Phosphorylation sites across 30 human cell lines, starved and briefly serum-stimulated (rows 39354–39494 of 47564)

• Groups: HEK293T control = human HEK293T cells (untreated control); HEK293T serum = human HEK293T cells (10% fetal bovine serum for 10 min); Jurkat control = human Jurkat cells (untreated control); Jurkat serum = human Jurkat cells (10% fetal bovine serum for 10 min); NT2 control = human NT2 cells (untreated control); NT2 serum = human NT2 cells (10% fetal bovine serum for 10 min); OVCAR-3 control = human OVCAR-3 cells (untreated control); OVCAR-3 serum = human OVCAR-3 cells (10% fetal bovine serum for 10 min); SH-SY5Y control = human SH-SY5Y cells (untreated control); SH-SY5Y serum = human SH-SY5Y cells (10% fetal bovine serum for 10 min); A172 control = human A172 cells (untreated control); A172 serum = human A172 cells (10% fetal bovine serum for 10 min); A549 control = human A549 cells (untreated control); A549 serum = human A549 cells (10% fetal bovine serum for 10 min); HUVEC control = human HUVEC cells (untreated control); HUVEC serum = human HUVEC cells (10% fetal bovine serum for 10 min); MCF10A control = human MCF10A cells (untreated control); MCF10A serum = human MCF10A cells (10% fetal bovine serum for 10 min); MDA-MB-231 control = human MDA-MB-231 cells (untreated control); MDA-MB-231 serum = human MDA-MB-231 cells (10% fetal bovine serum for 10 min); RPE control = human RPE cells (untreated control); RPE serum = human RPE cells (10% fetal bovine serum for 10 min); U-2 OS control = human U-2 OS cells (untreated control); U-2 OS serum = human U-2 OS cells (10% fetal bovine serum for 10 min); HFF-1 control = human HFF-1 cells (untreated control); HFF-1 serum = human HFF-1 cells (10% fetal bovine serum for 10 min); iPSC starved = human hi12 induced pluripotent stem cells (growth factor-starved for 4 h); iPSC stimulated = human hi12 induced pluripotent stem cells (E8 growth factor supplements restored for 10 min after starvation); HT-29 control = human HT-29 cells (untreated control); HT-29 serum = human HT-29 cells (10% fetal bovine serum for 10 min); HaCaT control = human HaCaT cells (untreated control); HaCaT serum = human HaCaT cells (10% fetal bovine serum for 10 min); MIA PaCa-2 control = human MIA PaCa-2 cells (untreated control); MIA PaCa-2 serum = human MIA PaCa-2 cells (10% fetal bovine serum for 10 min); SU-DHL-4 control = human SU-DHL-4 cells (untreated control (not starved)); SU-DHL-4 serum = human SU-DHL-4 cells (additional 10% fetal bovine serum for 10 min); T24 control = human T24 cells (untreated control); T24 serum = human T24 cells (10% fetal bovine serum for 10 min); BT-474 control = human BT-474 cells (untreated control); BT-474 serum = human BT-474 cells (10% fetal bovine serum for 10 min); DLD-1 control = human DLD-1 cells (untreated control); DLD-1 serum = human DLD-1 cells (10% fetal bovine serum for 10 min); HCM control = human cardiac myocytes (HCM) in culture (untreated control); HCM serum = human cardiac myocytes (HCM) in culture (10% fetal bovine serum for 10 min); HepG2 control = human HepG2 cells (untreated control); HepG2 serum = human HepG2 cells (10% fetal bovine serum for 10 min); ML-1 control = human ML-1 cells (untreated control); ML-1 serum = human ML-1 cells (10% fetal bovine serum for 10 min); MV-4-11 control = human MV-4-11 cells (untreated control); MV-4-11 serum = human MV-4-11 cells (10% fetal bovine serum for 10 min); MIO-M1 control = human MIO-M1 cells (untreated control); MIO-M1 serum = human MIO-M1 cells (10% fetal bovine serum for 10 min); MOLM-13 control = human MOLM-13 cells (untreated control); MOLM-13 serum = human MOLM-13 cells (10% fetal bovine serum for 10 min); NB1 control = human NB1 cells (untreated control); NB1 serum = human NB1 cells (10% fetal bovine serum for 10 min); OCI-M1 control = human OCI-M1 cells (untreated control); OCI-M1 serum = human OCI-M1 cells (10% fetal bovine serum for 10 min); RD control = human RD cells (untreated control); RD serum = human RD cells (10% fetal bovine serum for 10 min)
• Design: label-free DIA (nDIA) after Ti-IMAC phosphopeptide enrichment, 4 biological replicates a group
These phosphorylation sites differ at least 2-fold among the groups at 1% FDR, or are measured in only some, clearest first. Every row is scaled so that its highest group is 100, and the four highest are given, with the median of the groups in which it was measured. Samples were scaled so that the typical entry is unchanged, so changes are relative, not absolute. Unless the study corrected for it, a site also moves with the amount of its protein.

Inositol-tetrakisphosphate 1-kinase (ITPK1 S358) [Q13572]: BT-474 control (100), HT-29 control (89), HT-29 serum (76), DLD-1 control (35), median of 10 (30); Phostensin (PPP1R18 S248) [Q6NYC8]: SU-DHL-4 serum (100), SU-DHL-4 control (45), HFF-1 control (30), HFF-1 serum (23), median of 6 (23); Zinc finger CCCH domain-containing protein 4 (ZC3H4 T1232) [Q9UPT8]: SU-DHL-4 serum (100), SU-DHL-4 control (2); Homeobox protein MOX-2 (MEOX2 S11) [P50222]: HCM serum (100), MIO-M1 serum (35), HCM control (17), MIO-M1 control (12); Dual specificity protein phosphatase 12 (DUSP12 S335) [Q9UNI6]: SU-DHL-4 control (100), NT2 control (68), NT2 serum (60), RD serum (39), median of 12 (35); CRACD-like protein (CRACDL S512) [Q6NV74]: BT-474 serum (100), BT-474 control (79), MCF10A control (40), MCF10A serum (2); Flotillin-2 (FLOT2 S385) [Q14254]: HCM serum (100), RPE control (26), HepG2 control (15), HCM control (15), median of 6 (15); Ankyrin-2 (ANK2 T3093) [Q01484]: NB1 serum (100), NB1 control (4); Msx2-interacting protein (SPEN S2634) [Q96T58]: MV-4-11 control (100), HaCaT serum (66), MV-4-11 serum (44), Jurkat serum (18), median of 10 (16); Nuclear pore complex protein Nup153 (NUP153 S498) [P49790]: OCI-M1 serum (100), T24 serum (78), BT-474 serum (70), OCI-M1 control (60), median of 6 (60); Nectin-4 (NECTIN4 T391) [Q96NY8]: HaCaT serum (100), BT-474 serum (61), OVCAR-3 control (60), HaCaT control (56), median of 8 (46); Shugoshin 2 (SGO2 S1208) [Q562F6]: RD serum (100), RD control (75), MIA PaCa-2 serum (24), MDA-MB-231 control (20), median of 8 (18); Rap guanine nucleotide exchange factor 1 (RAPGEF1 S102) [Q13905]: MOLM-13 serum (100), MOLM-13 control (50), HFF-1 control (17), HFF-1 serum (3); Serine/arginine repetitive matrix protein 2 (SRRM2 S2100) [Q9UQ35]: HEK293T control (100), Jurkat control (96), Jurkat serum (91), MCF10A control (90), median of 60 (56); NK-tumor recognition protein (NKTR Y411) [P30414]: MOLM-13 control (100), MOLM-13 serum (6), MV-4-11 control (4), MV-4-11 serum (2); Nuclear receptor coactivator 3 (NCOA3 S860) [Q9Y6Q9]: SU-DHL-4 control (100), NB1 control (69), SU-DHL-4 serum (43), HepG2 serum (39), median of 8 (16); RELT-like protein 1 (RELL1 S224) [Q8IUW5]: HCM control (100), ML-1 control (65), HCM serum (63), ML-1 serum (36), median of 8 (30); Collagen alpha-2(IV) chain (COL4A2 S1475) [P08572]: HUVEC serum (100), HUVEC control (78), RD serum (7), RD control (5); Spectrin beta chain, non-erythrocytic 4 (SPTBN4 S2344) [Q9H254]: MIO-M1 control (100), MIO-M1 serum (14), HEK293T serum (5), HEK293T control (2); Spindlin-1 (SPIN1 S212) [Q9Y657]: U-2 OS control (100), RPE serum (53), RPE control (47), U-2 OS serum (40), median of 6 (40); AF4/FMR2 family member 4 (AFF4 S1048) [Q9UHB7]: HepG2 serum (100), HT-29 serum (79), HaCaT control (71), HT-29 control (64), median of 10 (44); TP53-binding protein 1 (TP53BP1 T1688) [Q12888]: iPSC starved (100), OVCAR-3 control (100), NT2 serum (90), iPSC stimulated (78), median of 10 (55); Mediator of RNA polymerase II transcription subunit 26 (MED26 S495) [O95402]: RD serum (100), RD control (88), MV-4-11 control (72), MV-4-11 serum (14), median of 6 (14); Calcium/calmodulin-dependent protein kinase kinase 1 (CAMKK1 S117) [Q8N5S9]: ML-1 serum (100), MIA PaCa-2 control (56), OVCAR-3 control (52), ML-1 control (30), median of 10 (13); Latent-transforming growth factor beta-binding protein 2 (LTBP2 T157) [Q14767]: HUVEC control (100), HUVEC serum (57), T24 control (8), T24 serum (4); Autophagy-related protein 2 homolog A (ATG2A S1312) [Q2TAZ0]: RPE control (100), HFF-1 control (85), RPE serum (9), HFF-1 serum (8); Amyloid beta precursor protein binding family B member 2 (APBB2 S380) [Q92870]: HCM serum (100), HCM control (95), ML-1 serum (61), HUVEC control (58), median of 10 (52); Folylpolyglutamate synthase, mitochondrial (FPGS S539) [Q05932]: iPSC stimulated (100), iPSC starved (75), A172 control (71), BT-474 serum (70), median of 26 (25).
Rho GTPase-activating protein 5 (ARHGAP5 T1206) [Q13017]: SH-SY5Y serum (100), A172 serum (37), NT2 control (26), A172 control (10), median of 6 (10); Remodeling and spacing factor 1 (RSF1 S1336) [Q96T23]: OVCAR-3 control (100), OVCAR-3 serum (4); Sideroflexin-1 (SFXN1 T227) [Q9H9B4]: BT-474 serum (100), DLD-1 serum (79), MCF10A serum (66), MCF10A control (60), median of 8 (51); Polycystin-2 (PKD2 S74) [Q13563]: MIO-M1 serum (100), MIO-M1 control (71), iPSC starved (48), NT2 control (38), median of 8 (27); Large ribosomal subunit protein eL14 (RPL14 T43) [P50914]: MOLM-13 serum (100), MOLM-13 control (44), MV-4-11 control (34), MV-4-11 serum (31), median of 6 (31); PC4 and SFRS1-interacting protein (PSIP1 S522) [O75475]: iPSC stimulated (100), OVCAR-3 serum (57), U-2 OS serum (57), iPSC starved (54), median of 14 (27); Sodium/hydrogen exchanger 2 (SLC9A2 T749) [Q9UBY0]: BT-474 serum (100), BT-474 control (85), A549 control (13), A549 serum (12); F-BAR and double SH3 domains protein 1 (FCHSD1 S425) [Q86WN1]: T24 serum (100), OVCAR-3 serum (34), OVCAR-3 control (8), T24 control (4); Filaggrin (FLG T1007) [P20930]: OVCAR-3 control (100), OVCAR-3 serum (86), HaCaT control (23), HaCaT serum (11); Serine/arginine repetitive matrix protein 2 (SRRM2 S2118) [Q9UQ35]: RPE control (100), OVCAR-3 control (58), MDA-MB-231 control (14), MDA-MB-231 serum (11), median of 6 (11); Cullin-associated NEDD8-dissociated protein 1 (CAND1 S557) [Q86VP6]: SU-DHL-4 control (100), SU-DHL-4 serum (85), HFF-1 control (19), HFF-1 serum (13); FAS-associated death domain protein (FADD S41) [Q13158]: RPE serum (100), U-2 OS serum (96), OCI-M1 serum (84), OCI-M1 control (58), median of 12 (27); Protein SEC13 homolog (SEC13 S184) [P55735]: MOLM-13 control (100), OCI-M1 control (77), OCI-M1 serum (72), MOLM-13 serum (72), median of 8 (35); Zinc finger protein 703 (ZNF703 S528) [Q9H7S9]: HEK293T control (100), HEK293T serum (86), HT-29 serum (21), HT-29 control (19), median of 6 (19); AMP deaminase 2 (AMPD2 S821) [Q01433]: U-2 OS serum (100), U-2 OS control (23), OCI-M1 control (19), RD serum (18), median of 10 (17); Netrin receptor UNC5C (UNC5C S508) [O95185]: RD serum (100), RD control (98), SH-SY5Y serum (94), SH-SY5Y control (76), median of 8 (24); BRCA2-interacting transcriptional repressor EMSY (EMSY S213) [Q7Z589]: NB1 control (100), SH-SY5Y control (97), SH-SY5Y serum (79), NT2 control (72), median of 20 (36); Nuclear receptor-interacting protein 1 (NRIP1 Y1144) [P48552]: HepG2 serum (100), A549 control (40), A549 serum (30), OVCAR-3 control (30), median of 14 (20); Triacylglycerol hydrolase DDHD2 (DDHD2 S183) [O94830]: OCI-M1 control (100), HEK293T serum (33), Jurkat serum (25), Jurkat control (10), median of 6 (10); Splicing factor 3B subunit 1 (SF3B1 T486) [O75533]: HUVEC control (100), HUVEC serum (2); La-related protein 4 (LARP4 S618) [Q71RC2]: MDA-MB-231 serum (100), MIO-M1 serum (70), OVCAR-3 serum (38), OVCAR-3 control (11), median of 6 (11); Phosphatidylinositol polyphosphate 5-phosphatase type IV (INPP5E S85) [Q9NRR6]: T24 serum (100), HEK293T control (100), NT2 control (72), SH-SY5Y control (63), median of 14 (40); Cerebellar degeneration-related protein 2-like (CDR2L S393) [Q86X02]: OVCAR-3 serum (100), OVCAR-3 control (36), NB1 control (8), NB1 serum (5); Protein Daple (CCDC88C T1315) [Q9P219]: SU-DHL-4 control (100), SU-DHL-4 serum (4); Zinc finger protein 304 (ZNF304 S127) [Q9HCX3]: BT-474 serum (100), BT-474 control (59), MIO-M1 serum (56), MV-4-11 serum (45), median of 12 (21); Transmembrane protein 230 (TMEM230 S14) [Q96A57]: HEK293T control (100), HEK293T serum (56), OCI-M1 control (42), HT-29 control (14), median of 6 (14); pre-rRNA 2'-O-ribose RNA methyltransferase FTSJ3 (FTSJ3 S253) [Q8IY81]: MOLM-13 serum (100), MOLM-13 control (81), OCI-M1 serum (44), OCI-M1 control (43), median of 6 (43); Uncharacterized protein KIAA1614 (KIAA1614 S984) [Q5VZ46]: HFF-1 serum (100), HFF-1 control (3).
Adhesion G protein-coupled receptor L2 (ADGRL2 S1350) [O95490]: NT2 serum (100), iPSC stimulated (52), iPSC starved (26), NT2 control (5); PPP2R1A-PPP2R2A-interacting phosphatase regulator 1 (PABIR1 S177) [Q96E09]: MDA-MB-231 control (100), DLD-1 serum (84), T24 serum (78), DLD-1 control (75), median of 16 (44); Ethanolamine-phosphate cytidylyltransferase (PCYT2 T341) [Q99447]: HFF-1 serum (100), HFF-1 control (3); Histone-lysine N-methyltransferase SUV39H2 (SUV39H2 S381) [Q9H5I1]: T24 serum (100), NT2 serum (82), HEK293T control (73), NT2 control (65), median of 12 (15); SH3 domain-binding protein 2 (SH3BP2 S427) [P78314]: BT-474 control (100), BT-474 serum (37), HT-29 control (23), MV-4-11 control (13), median of 6 (13); Sodium/calcium exchanger 2 (SLC8A2 T120) [Q9UPR5]: SH-SY5Y serum (100), MIA PaCa-2 control (64), MIA PaCa-2 serum (9), SH-SY5Y control (3); ATP-dependent RNA helicase DDX39A (DDX39A S183) [O00148]: SU-DHL-4 control (100), SU-DHL-4 serum (94), OCI-M1 control (24), MOLM-13 control (23), median of 6 (23); Golgi-associated PDZ and coiled-coil motif-containing protein (GOPC T441) [Q9HD26]: HUVEC serum (100), MCF10A serum (30), iPSC stimulated (15), MCF10A control (13), median of 6 (13); snRNA-activating protein complex subunit 4 (SNAPC4 S561) [Q5SXM2]: MOLM-13 control (100), A172 control (91), MOLM-13 serum (83), iPSC stimulated (76), median of 22 (39); Centrosomal P4.1-associated protein (CPAP S1125) [Q9HC77]: NT2 serum (100), NT2 control (73), iPSC starved (6), iPSC stimulated (5); Tensin-3 (TNS3 S744) [Q68CZ2]: A549 control (100), ML-1 serum (97), MIO-M1 serum (61), MIO-M1 control (60), median of 8 (44); Alpha-protein kinase 3 (ALPK3 S33) [Q96L96]: RD serum (100), RD control (42), iPSC stimulated (7), iPSC starved (7); TOM1-like protein 2 (TOM1L2 Y200) [Q6ZVM7]: T24 control (100), HUVEC serum (71), T24 serum (59), HUVEC control (49), median of 8 (33); Ubiquitin carboxyl-terminal hydrolase 54 (USP54 T957) [Q70EL1]: OVCAR-3 control (100), OVCAR-3 serum (75), HT-29 control (47), HT-29 serum (20), median of 6 (20); Serine/threonine-protein phosphatase 2A 65 kDa regulatory subunit A alpha isoform (PPP2R1A S554) [P30153]: RD serum (100), RD control (89), DLD-1 control (79), DLD-1 serum (57), median of 8 (41); Teashirt homolog 2 (TSHZ2 S715) [Q9NRE2]: NB1 serum (100), OVCAR-3 serum (90), NB1 control (18), OVCAR-3 control (4); Protein spire homolog 2 (SPIRE2 S622) [Q8WWL2]: HaCaT control (100), HaCaT serum (58), BT-474 serum (46), BT-474 control (43), median of 24 (19); Zyxin (ZYX T306) [Q15942]: iPSC stimulated (100), iPSC starved (91), NT2 control (35), HaCaT serum (24), median of 6 (24); Voltage-dependent T-type calcium channel subunit alpha-1H (CACNA1H S2137) [O95180]: ML-1 serum (100), ML-1 control (70), NT2 control (22), NT2 serum (2); Tumor necrosis factor receptor superfamily member 21 (TNFRSF21 S525) [O75509]: RD serum (100), RD control (92), HepG2 control (34), MDA-MB-231 control (22), median of 8 (19); Fibroblast growth factor receptor-like 1 (FGFRL1 S141) [Q8N441]: RPE control (100), T24 serum (89), RPE serum (78), MCF10A control (44), median of 10 (31); Supervillin (SVIL S872) [O95425]: HaCaT serum (100), HaCaT control (82), NB1 serum (13), NB1 control (8); Centrosome and spindle pole-associated protein 1 (CSPP1 T242) [Q1MSJ5]: MOLM-13 control (100), OCI-M1 control (80), OCI-M1 serum (73), MOLM-13 serum (40), median of 10 (25); Ras-related protein Rap-2b (RAP2B S27) [P61225]: MIA PaCa-2 control (100), MIA PaCa-2 serum (24), MCF10A control (17), MCF10A serum (10), median of 8 (10); Symplekin (SYMPK T1246) [Q92797]: HUVEC serum (100), HUVEC control (59), MOLM-13 control (24), MOLM-13 serum (19), median of 6 (19); DNA-binding protein Ikaros (IKZF1 S377) [Q13422]: MV-4-11 control (100), Jurkat serum (67), MV-4-11 serum (46), Jurkat control (26), median of 10 (17); Pinin (PNN S120) [Q9H307]: HEK293T control (100), HEK293T serum (85), OVCAR-3 control (58), OCI-M1 control (45), median of 14 (19); Transforming acidic coiled-coil-containing protein 3 (TACC3 T481) [Q9Y6A5]: NB1 serum (100), NB1 control (80), BT-474 serum (38), BT-474 control (10).
Nucleoporin NUP188 (NUP188 S1709) [Q5SRE5]: HepG2 serum (100), HepG2 control (82), NT2 control (53), RPE serum (47), median of 60 (34); Small ribosomal subunit protein eS4, Y isoform 2 (RPS4Y2 S223) [Q8TD47]: SU-DHL-4 control (100), SU-DHL-4 serum (84), HUVEC serum (55), HUVEC control (50), median of 6 (50); Nuclear pore complex protein Nup214 (NUP214 S1275) [P35658]: ML-1 control (100), ML-1 serum (3); Transcription factor AP-2-alpha (TFAP2A S102) [P05549]: MIA PaCa-2 serum (100), MIA PaCa-2 control (93), BT-474 serum (54), BT-474 control (27), median of 6 (27); Rab-3A-interacting protein (RAB3IP Y85) [Q96QF0]: DLD-1 serum (100), iPSC stimulated (66), DLD-1 control (49), SH-SY5Y serum (49), median of 12 (27); Receptor expression-enhancing protein 4 (REEP4 S257) [Q9H6H4]: Jurkat control (100), Jurkat serum (3); Protein prune homolog 2 (PRUNE2 S854) [Q8WUY3]: NB1 serum (100), NB1 control (11), RD serum (5), RD control (4); Neuron navigator 1 (NAV1 S1182) [Q8NEY1]: RD control (100), NT2 control (71), NT2 serum (5), RD serum (3); Microtubule-associated serine/threonine-protein kinase 3 (MAST3 S57) [O60307]: MV-4-11 control (100), MV-4-11 serum (37), MOLM-13 control (32), MOLM-13 serum (14), median of 6 (14); Microtubule-associated protein 2 (MAP2 S1005) [P11137]: NB1 serum (100), NB1 control (53), RD control (26), HCM serum (16), median of 8 (16); Protein THEMIS2 (THEMIS2 T593) [Q5TEJ8]: ML-1 serum (100), ML-1 control (80), OVCAR-3 serum (36), OVCAR-3 control (28), median of 6 (28); Brefeldin A-inhibited guanine nucleotide-exchange protein 1 (ARFGEF1 S1079) [Q9Y6D6]: SU-DHL-4 control (100), HaCaT serum (68), SU-DHL-4 serum (49), HaCaT control (5); Zinc finger protein 609 (ZNF609 S1267) [O15014]: iPSC starved (100), SH-SY5Y control (69), iPSC stimulated (5), SH-SY5Y serum (3); Ubiquitin carboxyl-terminal hydrolase isozyme L3 (UCHL3 S75) [P15374]: SU-DHL-4 control (100), SU-DHL-4 serum (74), MDA-MB-231 serum (12), MOLM-13 serum (11), median of 6 (11); [Pyruvate dehydrogenase (acetyl-transferring)] kinase isozyme 4, mitochondrial (PDK4 S28) [Q16654]: RD control (100), RD serum (90), HepG2 control (47), HepG2 serum (37), median of 8 (24); Keratin, type II cytoskeletal 79 (KRT79 T423) [Q5XKE5]: OVCAR-3 control (100), OVCAR-3 serum (88), T24 control (13), T24 serum (11); Zinc finger protein 777 (ZNF777 S351) [Q9ULD5]: Jurkat control (100), Jurkat serum (66), BT-474 serum (9), BT-474 control (7); Protein phosphatase 1 regulatory subunit 3F (PPP1R3F S521) [Q6ZSY5]: ML-1 serum (100), NB1 serum (83), ML-1 control (71), NB1 control (2); Collagen alpha-1(I) chain (COL1A1 S991) [P02452]: HFF-1 control (100), HFF-1 serum (49), HCM serum (9), HCM control (8); TP53-binding protein 1 (TP53BP1 S999) [Q12888]: U-2 OS serum (100), U-2 OS control (69), A549 serum (31), OCI-M1 serum (22), median of 10 (19); Lamin-B1 (LMNB1 S314) [P20700]: SU-DHL-4 serum (100), SU-DHL-4 control (99), MOLM-13 serum (14), MOLM-13 control (8); Doublecortin domain-containing protein 2 (DCDC2 S247) [Q9UHG0]: OVCAR-3 control (100), OVCAR-3 serum (21), HepG2 serum (14), HepG2 control (14), median of 6 (14); Tyrosine-protein phosphatase non-receptor type 18 (PTPN18 Y314) [Q99952]: MOLM-13 control (100), MV-4-11 control (75), MV-4-11 serum (48), MOLM-13 serum (27), median of 6 (27); T-box transcription factor TBX18 (TBX18 S135) [O95935]: HFF-1 serum (100), RD control (68), HFF-1 control (56), RD serum (53), median of 6 (53); Zinc finger protein 316 (ZNF316 T7) [A6NFI3]: SH-SY5Y control (100), SH-SY5Y serum (95), Jurkat serum (70), BT-474 serum (47), median of 10 (31); Calcium release-activated calcium channel protein 1 (ORAI1 S12) [Q96D31]: SU-DHL-4 control (100), SU-DHL-4 serum (5); PHD finger protein 14 (PHF14 S308) [O94880]: HaCaT serum (100), T24 control (17), T24 serum (16), HaCaT control (8); Structure-specific endonuclease subunit SLX4 (SLX4 S57) [Q8IY92]: MIO-M1 control (100), MIO-M1 serum (63), U-2 OS serum (4), U-2 OS control (4).
Constitutive coactivator of PPAR-gamma-like protein 1 (FAM120A S506) [Q9NZB2]: T24 control (100), T24 serum (77), HaCaT control (64), HaCaT serum (57), median of 14 (24); Zinc finger CCCH domain-containing protein 14 (ZC3H14 S252) [Q6PJT7]: MV-4-11 control (100), MV-4-11 serum (25), Jurkat serum (11), Jurkat control (5); Protein DBF4 homolog A (DBF4 T281) [Q9UBU7]: NT2 control (100), iPSC starved (97), NT2 serum (69), iPSC stimulated (55), median of 8 (30); TANK-binding kinase 1-binding protein 1 (TBKBP1 Y471) [A7MCY6]: HUVEC control (100), HUVEC serum (90), MIA PaCa-2 serum (44), iPSC starved (39), median of 12 (17); Mitogen-activated protein kinase kinase kinase 4 (MAP3K4 T1324) [Q9Y6R4]: MOLM-13 serum (100), iPSC stimulated (53), iPSC starved (51), MOLM-13 control (47), median of 6 (47); Serine/threonine-protein kinase mTOR (MTOR T2471) [P42345]: HCM serum (100), HCM control (74), A549 serum (41), MOLM-13 control (22), median of 6 (22); Plectin (PLEC S1717) [Q15149]: HaCaT control (100), HaCaT serum (34), HT-29 control (8), HT-29 serum (5); Epidermal growth factor receptor kinase substrate 8-like protein 2 (EPS8L2 S449) [Q9H6S3]: U-2 OS serum (100), MCF10A control (75), DLD-1 serum (61), MDA-MB-231 serum (55), median of 8 (53); Rho GTPase-activating protein SYDE2 (SYDE2 S223) [Q5VT97]: iPSC stimulated (100), iPSC starved (74), OVCAR-3 control (21), MDA-MB-231 control (15), median of 8 (14); 4-trimethylaminobutyraldehyde dehydrogenase (ALDH9A1 Y14) [P49189]: HepG2 serum (100), HepG2 control (63), OCI-M1 serum (58), MV-4-11 control (53), median of 14 (23); Lymphocyte cytosolic protein 2 (LCP2 Y483) [Q13094]: MV-4-11 serum (100), MV-4-11 control (64), Jurkat control (15), OCI-M1 serum (11), median of 6 (11); T-complex protein 1 subunit theta (CCT8 T381) [P50990]: OVCAR-3 serum (100), MDA-MB-231 serum (69), U-2 OS serum (66), OVCAR-3 control (57), median of 8 (45); Mitogen-activated protein kinase kinase kinase 1 (MAP3K1 S1026) [Q13233]: MDA-MB-231 serum (100), MCF10A control (46), MCF10A serum (33), MOLM-13 control (20), median of 8 (19); BCL11 transcription factor A (BCL11A S518) [Q9H165]: MV-4-11 control (100), MV-4-11 serum (58), MOLM-13 control (5), MOLM-13 serum (4); Protein-tyrosine kinase 2-beta (PTK2B Y155) [Q14289]: MDA-MB-231 control (100), A172 control (76), MDA-MB-231 serum (62), HepG2 control (61), median of 16 (29); Mitogen-activated protein kinase kinase kinase kinase 5 (MAP4K5 S434) [Q9Y4K4]: MDA-MB-231 serum (100), ML-1 control (65), ML-1 serum (65), OVCAR-3 serum (19), median of 6 (19); Formin-binding protein 1 (FNBP1 S351) [Q96RU3]: T24 serum (100), T24 control (5); WW domain binding protein VOPP1 (VOPP1 S99) [Q96AW1]: MIO-M1 serum (100), HCM serum (45), U-2 OS serum (42), MIO-M1 control (41), median of 8 (22); Junction-mediating and -regulatory protein (JMY S870) [Q8N9B5]: OVCAR-3 serum (100), OVCAR-3 control (97), iPSC starved (65), NB1 serum (49), median of 6 (49); Ubiquitin carboxyl-terminal hydrolase 54 (USP54 T442) [Q70EL1]: OVCAR-3 control (100), HEK293T control (99), HT-29 control (41), MIA PaCa-2 control (41), median of 14 (24); Centrosomal protein kizuna (KIZ T455) [Q2M2Z5]: iPSC starved (100), iPSC stimulated (97), A172 serum (85), OCI-M1 serum (83), median of 18 (21); Protein CDV3 homolog (CDV3 T193) [Q9UKY7]: MDA-MB-231 control (100), MDA-MB-231 serum (71), ML-1 control (37), DLD-1 control (34), median of 6 (34); Chloride intracellular channel protein 1 (CLIC1 T198) [O00299]: MOLM-13 serum (100), MOLM-13 control (85), SU-DHL-4 control (54), SU-DHL-4 serum (40), median of 8 (38); Plectin (PLEC S482) [Q15149]: MCF10A control (100), MCF10A serum (55), HFF-1 control (26), HFF-1 serum (3); E3 ubiquitin-protein ligase TRIP12 (TRIP12 S1250) [Q14669]: MIA PaCa-2 serum (100), RD serum (84), A172 control (54), RD control (54), median of 20 (24); Vesicle-trafficking protein SEC22b (SEC22B S35) [O75396]: RD control (100), RD serum (68), HT-29 serum (31), MIO-M1 control (27), median of 8 (17); DNA polymerase delta catalytic subunit (POLD1 S788) [P28340]: OCI-M1 serum (100), OCI-M1 control (98), MOLM-13 serum (53), DLD-1 control (51), median of 10 (32); Calmodulin-regulated spectrin-associated protein 1 (CAMSAP1 S1450) [Q5T5Y3]: NB1 control (100), NB1 serum (79), U-2 OS control (35), iPSC stimulated (33), median of 6 (33).
Kinesin-like protein KIF18B (KIF18B T674) [Q86Y91]: NB1 serum (100), NB1 control (62), iPSC stimulated (60), A549 serum (58), median of 50 (27).